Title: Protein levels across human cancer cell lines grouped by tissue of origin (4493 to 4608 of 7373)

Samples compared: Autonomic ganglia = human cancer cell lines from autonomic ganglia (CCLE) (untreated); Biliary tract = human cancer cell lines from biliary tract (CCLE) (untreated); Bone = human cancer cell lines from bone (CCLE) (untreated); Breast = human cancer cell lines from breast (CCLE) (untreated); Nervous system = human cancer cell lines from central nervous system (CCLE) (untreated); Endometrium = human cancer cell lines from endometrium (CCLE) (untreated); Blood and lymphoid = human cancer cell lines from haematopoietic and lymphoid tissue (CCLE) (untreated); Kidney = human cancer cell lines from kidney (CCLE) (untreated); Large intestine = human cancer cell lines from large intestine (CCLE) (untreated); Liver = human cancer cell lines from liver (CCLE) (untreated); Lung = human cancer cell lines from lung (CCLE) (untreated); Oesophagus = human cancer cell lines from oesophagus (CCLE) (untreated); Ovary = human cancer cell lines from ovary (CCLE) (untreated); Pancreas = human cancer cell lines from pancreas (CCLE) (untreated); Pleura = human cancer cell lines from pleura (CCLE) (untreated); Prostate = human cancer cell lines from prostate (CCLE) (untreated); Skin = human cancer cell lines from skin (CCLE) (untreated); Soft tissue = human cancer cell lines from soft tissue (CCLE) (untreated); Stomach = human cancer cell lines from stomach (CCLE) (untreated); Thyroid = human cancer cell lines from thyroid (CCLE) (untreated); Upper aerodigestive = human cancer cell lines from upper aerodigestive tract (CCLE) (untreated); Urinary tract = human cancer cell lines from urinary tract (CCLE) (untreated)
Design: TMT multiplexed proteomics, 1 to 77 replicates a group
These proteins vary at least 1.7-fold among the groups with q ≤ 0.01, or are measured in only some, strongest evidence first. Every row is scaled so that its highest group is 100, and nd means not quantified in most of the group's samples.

gene_name,accession,name,Autonomic ganglia,Biliary tract,Bone,Breast,Nervous system,Endometrium,Blood and lymphoid,Kidney,Large intestine,Liver,Lung,Oesophagus,Ovary,Pancreas,Pleura,Prostate,Skin,Soft tissue,Stomach,Thyroid,Upper aerodigestive,Urinary tract
BTN3A2,P78410,Butyrophilin subfamily 3 member A2,nd,61,nd,nd,100,20,nd,46,nd,18,nd,nd,nd,nd,nd,nd,nd,20,33,12,nd,nd
PGGT1B,P53609,Geranylgeranyl transferase type-1 subunit beta,65,66,48,63,59,52,100,64,70,60,64,61,62,64,77,71,60,79,68,46,45,51
SHMT1,P34896,"Serine hydroxymethyltransferase, cytosolic",22,44,25,46,36,41,48,100,54,45,40,54,39,38,41,65,46,42,46,39,37,43
ECI2,O75521,Enoyl-CoA delta isomerase 2,34,69,41,39,41,30,24,34,29,50,47,28,41,33,93,100,34,41,34,44,48,33
TMEM120A,Q9BXJ8,Transmembrane protein 120A,48,91,45,58,87,61,33,77,65,100,55,53,52,70,nd,51,70,57,49,91,65,54
GDPGP1,Q6ZNW5,GDP-D-glucose phosphorylase 1,70,32,61,78,62,68,100,86,84,48,72,67,65,70,47,65,77,50,88,72,52,58
GIT1,Q9Y2X7,ARF GTPase-activating protein GIT1,48,60,59,70,66,73,100,76,86,60,60,70,57,58,85,62,85,78,77,69,59,69
MAN1A1,P33908,"Mannosyl-oligosaccharide 1,2-alpha-mannosidase IA",100,35,26,37,45,25,59,30,43,83,39,31,34,30,43,34,25,29,41,30,33,40
SLC6A8,P48029,Sodium- and chloride-dependent creatine transporter 1,nd,nd,42,40,100,60,25,76,43,49,50,81,41,44,48,65,63,83,59,64,86,nd
PEX13,Q92968,Peroxisomal membrane protein PEX13,43,75,55,64,60,59,41,61,48,67,60,65,66,69,95,81,47,71,56,63,100,65
SPATS2,Q86XZ4,Spermatogenesis-associated serine-rich protein 2,53,31,43,28,34,28,29,39,28,39,38,34,37,35,100,41,40,41,33,54,34,43
STX12,Q86Y82,Syntaxin-12,56,62,80,62,100,60,45,58,56,60,66,46,61,60,62,72,72,58,58,60,58,63
DENND1A,Q8TEH3,DENN domain-containing protein 1A,nd,nd,51,60,63,66,100,73,83,65,64,62,60,58,74,44,60,55,62,50,48,51
MTRFR,Q9H3J6,Mitochondrial translation release factor in rescue,100,nd,72,48,39,56,73,44,66,63,62,47,55,74,44,73,50,51,64,41,63,53
ADH5,P11766,Alcohol dehydrogenase class-3,97,36,75,58,47,68,75,100,63,61,63,43,55,49,86,55,70,65,61,81,38,50
SKA2,Q8WVK7,Spindle and kinetochore-associated protein 2,55,25,100,56,56,79,93,51,57,54,56,71,46,50,39,60,61,66,59,38,51,66
BCL9L,Q86UU0,B-cell CLL/lymphoma 9-like protein,50,62,65,84,64,55,36,66,67,63,67,84,76,89,83,75,48,67,92,63,85,100
CDC26,Q8NHZ8,Anaphase-promoting complex subunit CDC26,58,41,63,49,54,46,100,66,65,58,56,61,60,58,45,56,64,53,55,37,74,65
SKAP2,O75563,Src kinase-associated phosphoprotein 2,nd,nd,23,nd,35,38,100,nd,nd,nd,nd,nd,29,nd,79,nd,nd,32,nd,nd,41,nd
ACE,P12821,Angiotensin-converting enzyme,91,nd,nd,38,22,nd,nd,35,78,nd,29,22,41,100,96,76,23,nd,40,nd,21,33
TULP3,O75386,Tubby-related protein 3,94,63,100,59,98,81,44,84,57,63,63,59,68,70,57,71,79,77,60,82,59,73
ZNF3,P17036,Zinc finger protein 3,63,44,100,nd,57,52,87,38,61,63,48,nd,42,48,27,94,51,70,74,18,30,51
UBAC2,Q8NBM4,Ubiquitin-associated domain-containing protein 2,78,100,63,71,63,68,37,94,75,67,57,67,77,72,40,49,66,65,76,41,83,83
PHC3,Q8NDX5,Polyhomeotic-like protein 3,64,47,79,65,56,100,58,42,66,59,58,84,69,64,38,76,59,53,63,36,60,60
PHAX,Q9H814,Phosphorylated adapter RNA export protein,100,28,66,63,50,74,96,60,62,53,64,62,59,59,57,58,56,67,63,37,44,58
BAX,Q07812,Apoptosis regulator BAX,35,44,43,43,40,38,45,74,46,59,43,32,43,34,100,30,61,69,42,46,31,43
TAF6,P49848,Transcription initiation factor TFIID subunit 6,100,80,70,68,61,71,88,58,69,79,69,76,69,73,50,70,58,86,69,47,68,71
PSD3,E5RJ29,Pleckstrin and Sec7 domain containing 3,84,31,74,34,92,40,29,68,36,38,46,43,36,39,62,72,35,100,34,77,31,43
RAB5B,P61020,Ras-related protein Rab-5B,35,70,54,74,90,68,43,74,69,76,62,54,76,76,79,100,83,67,73,65,79,69
TIMM8B,G3XAN8,Mitochondrial import inner membrane translocase subunit,45,41,100,55,42,66,77,37,57,65,61,70,52,47,36,95,66,57,54,32,41,65
ANGPTL2,Q9UKU9,Angiopoietin-related protein 2,nd,nd,24,nd,nd,nd,nd,nd,nd,nd,nd,nd,nd,nd,nd,nd,nd,35,nd,100,nd,nd
MPP2,Q14168,MAGUK p55 subfamily member 2,49,31,65,31,53,55,25,42,31,46,35,40,36,33,71,52,46,100,32,29,36,41
GANAB,Q14697,Neutral alpha-glucosidase AB,54,39,100,67,89,67,42,61,57,75,61,65,59,63,63,50,58,78,64,81,82,69
MEGF8,Q7Z7M0,Multiple epidermal growth factor-like domains protein 8,86,100,89,63,81,78,50,67,58,81,71,67,67,56,41,76,73,87,62,nd,70,52
SALL1,Q9NSC2,Sal-like protein 1,39,35,100,nd,51,62,26,nd,nd,nd,nd,20,44,nd,14,nd,nd,47,25,33,nd,nd
TROAP,Q12815,Tastin,34,32,37,nd,31,43,100,26,42,41,nd,nd,39,nd,18,34,nd,31,48,29,nd,nd
ACAT1,P24752,"Acetyl-CoA acetyltransferase, mitochondrial",32,61,65,38,38,53,66,46,56,55,54,43,50,56,48,100,51,48,44,30,36,35
TXNL4A,P83876,Thioredoxin-like protein 4A,58,72,100,58,64,88,48,56,59,62,70,72,70,58,56,83,63,72,55,61,62,71
MARCHF6,O60337,E3 ubiquitin-protein ligase MARCHF6,48,70,57,74,81,69,45,73,64,69,78,84,75,84,55,52,70,70,75,83,100,97
TSR2,Q969E8,Pre-rRNA-processing protein TSR2 homolog,48,27,67,55,53,57,100,59,69,47,53,57,52,48,51,56,62,63,68,49,48,75
TFPT,P0C1Z6,TCF3 fusion partner,75,47,72,63,52,56,100,49,58,59,60,69,60,60,42,60,60,48,65,33,82,72
FAM8A1,Q9UBU6,Protein FAM8A1,72,73,78,70,93,71,37,61,57,74,65,52,70,60,47,63,66,55,68,100,93,57
POLR1C,O15160,DNA-directed RNA polymerases I and III subunit RPAC1,94,82,100,58,45,73,73,52,70,61,66,80,58,65,60,85,73,72,73,39,67,55
SNX1,Q13596,Sorting nexin-1,76,60,47,71,72,62,93,89,75,63,70,62,69,62,99,69,97,83,85,100,52,61
PHC2,Q8IXK0,Polyhomeotic-like protein 2,99,29,100,39,40,52,47,37,48,54,48,34,42,46,36,61,63,49,41,37,38,48
UNG,P13051,Uracil-DNA glycosylase,nd,100,70,74,50,93,45,60,80,72,65,71,74,64,54,88,56,64,57,36,68,67
PLXNB3,Q9ULL4,Plexin-B3,28,50,25,nd,100,25,33,55,34,nd,33,47,30,36,38,nd,92,nd,nd,nd,45,41
COMMD5,Q9GZQ3,COMM domain-containing protein 5,66,38,53,66,66,58,64,92,55,57,58,46,60,53,99,44,72,41,55,100,42,60
MTERF4,Q7Z6M4,"Transcription termination factor 4, mitochondrial",100,69,77,64,63,67,43,63,65,76,75,74,76,76,91,70,56,83,62,68,68,68
IWS1,Q96ST2,Protein IWS1 homolog,49,73,100,54,55,75,53,51,62,65,62,62,64,66,57,59,56,65,57,39,68,65
SLC22A23,A1A5C7,Solute carrier family 22 member 23,nd,29,nd,nd,nd,nd,nd,nd,nd,nd,nd,nd,nd,nd,100,nd,nd,nd,nd,nd,nd,21
LRPPRC,P42704,"Leucine-rich PPR motif-containing protein, mitochondrial",30,100,32,34,35,36,29,34,42,48,41,41,48,43,49,29,37,56,37,39,47,27
IARS2,Q9NSE4,"Isoleucine--tRNA ligase, mitochondrial",37,100,24,38,35,31,24,32,34,39,37,32,38,36,38,37,37,31,32,37,35,20
ELAPOR1,Q6UXG2,Endosome/lysosome-associated apoptosis and autophagy regulator 1,21,nd,nd,100,nd,nd,nd,27,29,nd,28,23,24,25,nd,96,24,16,27,22,24,24
NAXE,Q8NCW5,NAD(P)H-hydrate epimerase,98,59,63,56,42,54,58,42,58,52,55,51,57,53,37,100,62,40,51,27,39,34
TGFBR1,P36897,TGF-beta receptor type-1,36,80,34,52,71,39,36,36,43,48,40,46,45,38,74,32,56,43,43,100,64,52
PSMF1,Q92530,Proteasome inhibitor PI31 subunit,61,48,61,59,54,53,100,54,64,65,51,54,50,45,87,78,65,58,60,92,42,61
SEPTIN11,Q9NVA2,Septin-11,100,40,48,43,46,35,51,52,36,42,40,35,43,41,58,42,52,59,41,39,26,42
TRUB1,Q8WWH5,Pseudouridylate synthase TRUB1,94,100,62,56,48,70,71,69,65,64,59,66,54,63,49,75,57,64,57,24,60,47
ZNF146,Q15072,Zinc finger protein OZF,100,61,88,nd,37,72,90,50,64,61,61,56,nd,57,35,59,nd,67,83,24,59,46
CMTM6,Q9NX76,CKLF-like MARVEL transmembrane domain-containing protein 6,23,76,48,55,95,57,42,65,55,59,62,77,83,76,68,67,62,45,67,100,74,73
BORCS7,Q96B45,BLOC-1-related complex subunit 7,66,85,66,54,62,70,100,60,67,66,64,53,66,51,31,89,61,46,57,28,64,54
FILIP1,Q7Z7B0,Filamin-A-interacting protein 1,nd,nd,14,17,20,nd,13,16,14,24,17,13,30,nd,12,100,nd,18,23,12,nd,nd
LRP10,Q7Z4F1,Low-density lipoprotein receptor-related protein 10,42,96,30,60,88,54,35,64,51,61,63,49,59,93,100,53,59,53,71,63,82,73
SMYD5,Q6GMV2,Protein-lysine N-trimethyltransferase SMYD5,nd,37,38,37,31,30,41,54,38,42,41,30,38,36,100,26,40,64,56,35,22,32
AKAP8,O43823,A-kinase anchor protein 8,91,49,80,64,50,79,100,51,60,66,60,85,65,70,47,76,59,61,59,38,67,77
DTL,Q9NZJ0,Denticleless protein homolog,64,72,94,74,61,91,96,62,57,82,70,80,72,62,33,100,69,75,44,38,59,87
WDR26,Q9H7D7,WD repeat-containing protein 26,100,78,88,81,74,92,63,67,54,68,71,81,75,68,73,75,83,80,56,61,69,73
MAPDA,Q6DHV7,N6-Methyl-AMP deaminase,65,nd,54,60,65,43,100,68,50,62,55,43,40,50,55,66,80,59,79,57,47,54
TLK2,Q86UE8,Serine/threonine-protein kinase tousled-like 2,74,64,70,71,60,72,100,69,70,66,68,57,63,78,74,59,73,81,76,45,62,76
THUMPD3,Q9BV44,tRNA (guanine(6)-N(2))-methyltransferase THUMP3,49,52,59,86,74,60,97,65,75,62,66,54,55,51,100,57,85,69,72,85,43,62
MAP2K1,Q02750,Dual specificity mitogen-activated protein kinase kinase 1,95,52,50,63,62,51,100,88,69,53,68,60,59,53,66,90,69,68,74,84,56,48
DFFA,O00273,DNA fragmentation factor subunit alpha,49,41,49,48,43,68,100,58,71,57,66,58,69,56,65,75,74,71,73,47,47,47
OLA1,Q9NTK5,Obg-like ATPase 1,79,41,62,77,59,59,100,79,87,67,68,56,73,62,92,78,74,83,81,83,44,42
NCOR1,O75376,Nuclear receptor corepressor 1,44,84,76,63,56,100,89,56,72,69,64,91,72,59,44,70,58,56,62,40,92,73
ITPRIP,Q8IWB1,"Inositol 1,4,5-trisphosphate receptor-interacting protein",32,46,52,37,72,47,42,60,40,50,57,45,55,55,100,37,61,56,39,88,96,52
NFE2L2,Q16236,Nuclear factor erythroid 2-related factor 2,nd,nd,33,nd,nd,52,27,nd,nd,nd,nd,100,nd,nd,nd,26,nd,17,25,31,33,52
CTDNEP1,O95476,CTD nuclear envelope phosphatase 1,nd,nd,nd,25,nd,nd,nd,nd,25,nd,nd,27,nd,nd,nd,nd,30,nd,nd,100,30,nd
HMMR,O75330,Hyaluronan mediated motility receptor,74,45,77,63,47,53,100,41,61,48,61,71,62,62,44,57,53,52,44,43,47,59
SBNO1,A3KN83,Protein strawberry notch homolog 1,58,55,43,66,59,58,100,78,79,65,71,65,56,65,70,55,68,70,67,45,48,77
NPNT,Q6UXI9,Nephronectin,17,nd,nd,32,18,nd,17,nd,80,nd,22,43,nd,23,15,41,nd,19,55,21,100,nd
TM2D3,Q9BRN9,TM2 domain-containing protein 3,89,60,86,55,66,67,41,69,62,58,63,72,57,70,nd,82,70,99,57,70,100,74
SUCLA2,Q9P2R7,"Succinate--CoA ligase [ADP-forming] subunit beta, mitochondrial",77,86,96,73,61,100,45,57,86,62,63,71,83,85,63,84,64,84,79,52,84,64
WDR5,P61964,WD repeat-containing protein 5,77,44,100,58,54,80,48,48,57,69,64,85,63,66,48,66,51,78,51,60,76,69
TMX2,Q9Y320,Thioredoxin-related transmembrane protein 2,100,77,52,57,71,45,32,56,51,68,48,67,58,63,37,54,67,52,56,43,69,58
IQGAP3,Q86VI3,Ras GTPase-activating-like protein IQGAP3,42,100,65,64,97,55,37,82,59,62,51,60,69,67,79,44,53,50,69,68,50,72
RCOR3,Q9P2K3,REST corepressor 3,91,64,100,82,62,90,89,62,57,70,73,86,70,74,36,86,57,73,57,46,62,74
TAP1,Q03518,Antigen peptide transporter 1,37,63,35,75,87,37,50,88,50,36,55,43,44,73,48,32,54,44,63,62,100,59
ZMYM2,Q9UBW7,Zinc finger MYM-type protein 2,81,56,100,54,37,55,57,38,55,49,55,68,54,55,29,58,48,60,62,41,64,56
OGFOD3,Q6PK18,2-oxoglutarate and iron-dependent oxygenase domain-containing protein 3,100,75,65,71,77,70,38,67,61,63,62,65,77,58,69,51,72,78,55,89,66,66
TBC1D2B,Q9UPU7,TBC1 domain family member 2B,nd,nd,46,44,33,31,48,49,45,35,39,38,31,36,71,48,44,51,40,100,36,43
CMAS,Q8NFW8,N-acylneuraminate cytidylyltransferase,42,98,48,57,55,35,47,68,96,58,56,60,51,74,100,47,56,45,62,59,96,50
DTX3L,Q8TDB6,E3 ubiquitin-protein ligase DTX3L,42,85,39,57,71,28,46,63,52,42,39,59,45,76,50,40,57,26,48,42,100,53
RAB3IP,Q96QF0,Rab-3A-interacting protein,64,74,61,68,38,73,81,70,95,66,71,75,65,56,65,100,44,37,72,49,62,64
NTPCR,Q9BSD7,Cancer-related nucleoside-triphosphatase,100,73,52,58,41,57,81,85,55,57,48,45,57,53,41,61,48,41,44,34,33,40
MLST8,Q9BVC4,Target of rapamycin complex subunit LST8,72,53,80,66,51,55,100,70,61,64,65,61,57,65,61,57,68,60,64,66,59,61
RPS6KB1,P23443,Ribosomal protein S6 kinase beta-1,71,72,85,78,69,56,100,76,78,63,72,52,58,64,75,63,73,78,73,83,44,56
ACACB,O00763,Acetyl-CoA carboxylase 2,nd,55,24,39,44,32,47,49,37,50,41,34,31,34,100,42,43,44,30,38,30,36
UBE2B,P63146,Ubiquitin-conjugating enzyme E2 B,nd,35,57,61,53,54,100,64,65,52,68,46,52,55,64,62,63,47,55,64,50,60
CCDC28A,Q8IWP9,Coiled-coil domain-containing protein 28A,32,nd,45,nd,36,37,100,59,66,47,47,46,40,49,27,58,47,42,59,24,50,43
C2orf76,Q3KRA6,UPF0538 protein C2orf76,60,31,54,nd,44,49,100,53,45,52,nd,42,49,36,49,nd,56,33,35,44,nd,41
UBL4A,P11441,Ubiquitin-like protein 4A,100,55,62,76,59,59,92,65,63,54,68,62,60,59,49,74,67,45,58,60,49,67
NOL8,Q76FK4,Nucleolar protein 8,70,52,98,64,43,70,95,55,77,63,66,100,61,64,74,60,59,68,60,53,84,78
SYTL2,J3KP28,,nd,nd,nd,64,nd,nd,nd,nd,84,nd,28,28,nd,44,17,100,nd,nd,34,23,68,35
RBM23,Q86U06,Probable RNA-binding protein 23,50,63,65,73,47,63,100,38,57,73,65,82,63,57,33,69,52,50,58,46,80,72
GPANK1,O95872,G patch domain and ankyrin repeat-containing protein 1,100,44,62,54,54,66,97,34,59,77,65,75,65,69,29,73,nd,58,75,34,65,73
DDX42,Q86XP3,ATP-dependent RNA helicase DDX42,82,100,83,64,60,100,55,59,64,70,68,83,64,75,70,64,61,90,62,53,78,69
EML2,O95834,Echinoderm microtubule-associated protein-like 2,16,33,41,80,39,49,67,88,85,51,59,57,58,87,54,47,86,54,67,100,46,65
DAP3,P51398,Small ribosomal subunit protein mS29,66,100,53,48,36,56,34,38,45,52,52,52,52,51,46,55,48,49,40,45,57,41
MRPL28,Q13084,Large ribosomal subunit protein bL28m,100,86,91,68,76,91,53,76,82,84,83,95,85,85,87,67,77,84,75,95,99,68
UBE2K,P61086,Ubiquitin-conjugating enzyme E2 K,75,32,83,62,47,60,82,71,62,56,61,47,51,48,70,64,60,100,57,54,33,52
EIF3I,Q13347,Eukaryotic translation initiation factor 3 subunit I,99,64,71,63,68,60,100,60,67,55,71,79,60,68,57,84,69,55,67,62,67,66
SATB2,C9JR56,DNA-binding protein SATB,nd,57,100,34,56,30,38,41,76,46,61,36,40,44,57,30,54,57,49,76,36,35
COX20,Q5RI15,"Cytochrome c oxidase assembly protein COX20, mitochondrial",53,100,43,35,51,35,27,37,48,40,44,34,41,44,37,41,40,39,40,31,41,38
MFSD5,Q6N075,Molybdate-anion transporter,79,nd,45,74,87,60,45,82,67,74,70,88,98,72,94,76,72,77,81,100,99,80
DIXDC1,Q155Q3,Dixin,36,nd,79,nd,nd,nd,nd,44,nd,nd,nd,nd,nd,nd,27,nd,nd,100,nd,nd,nd,nd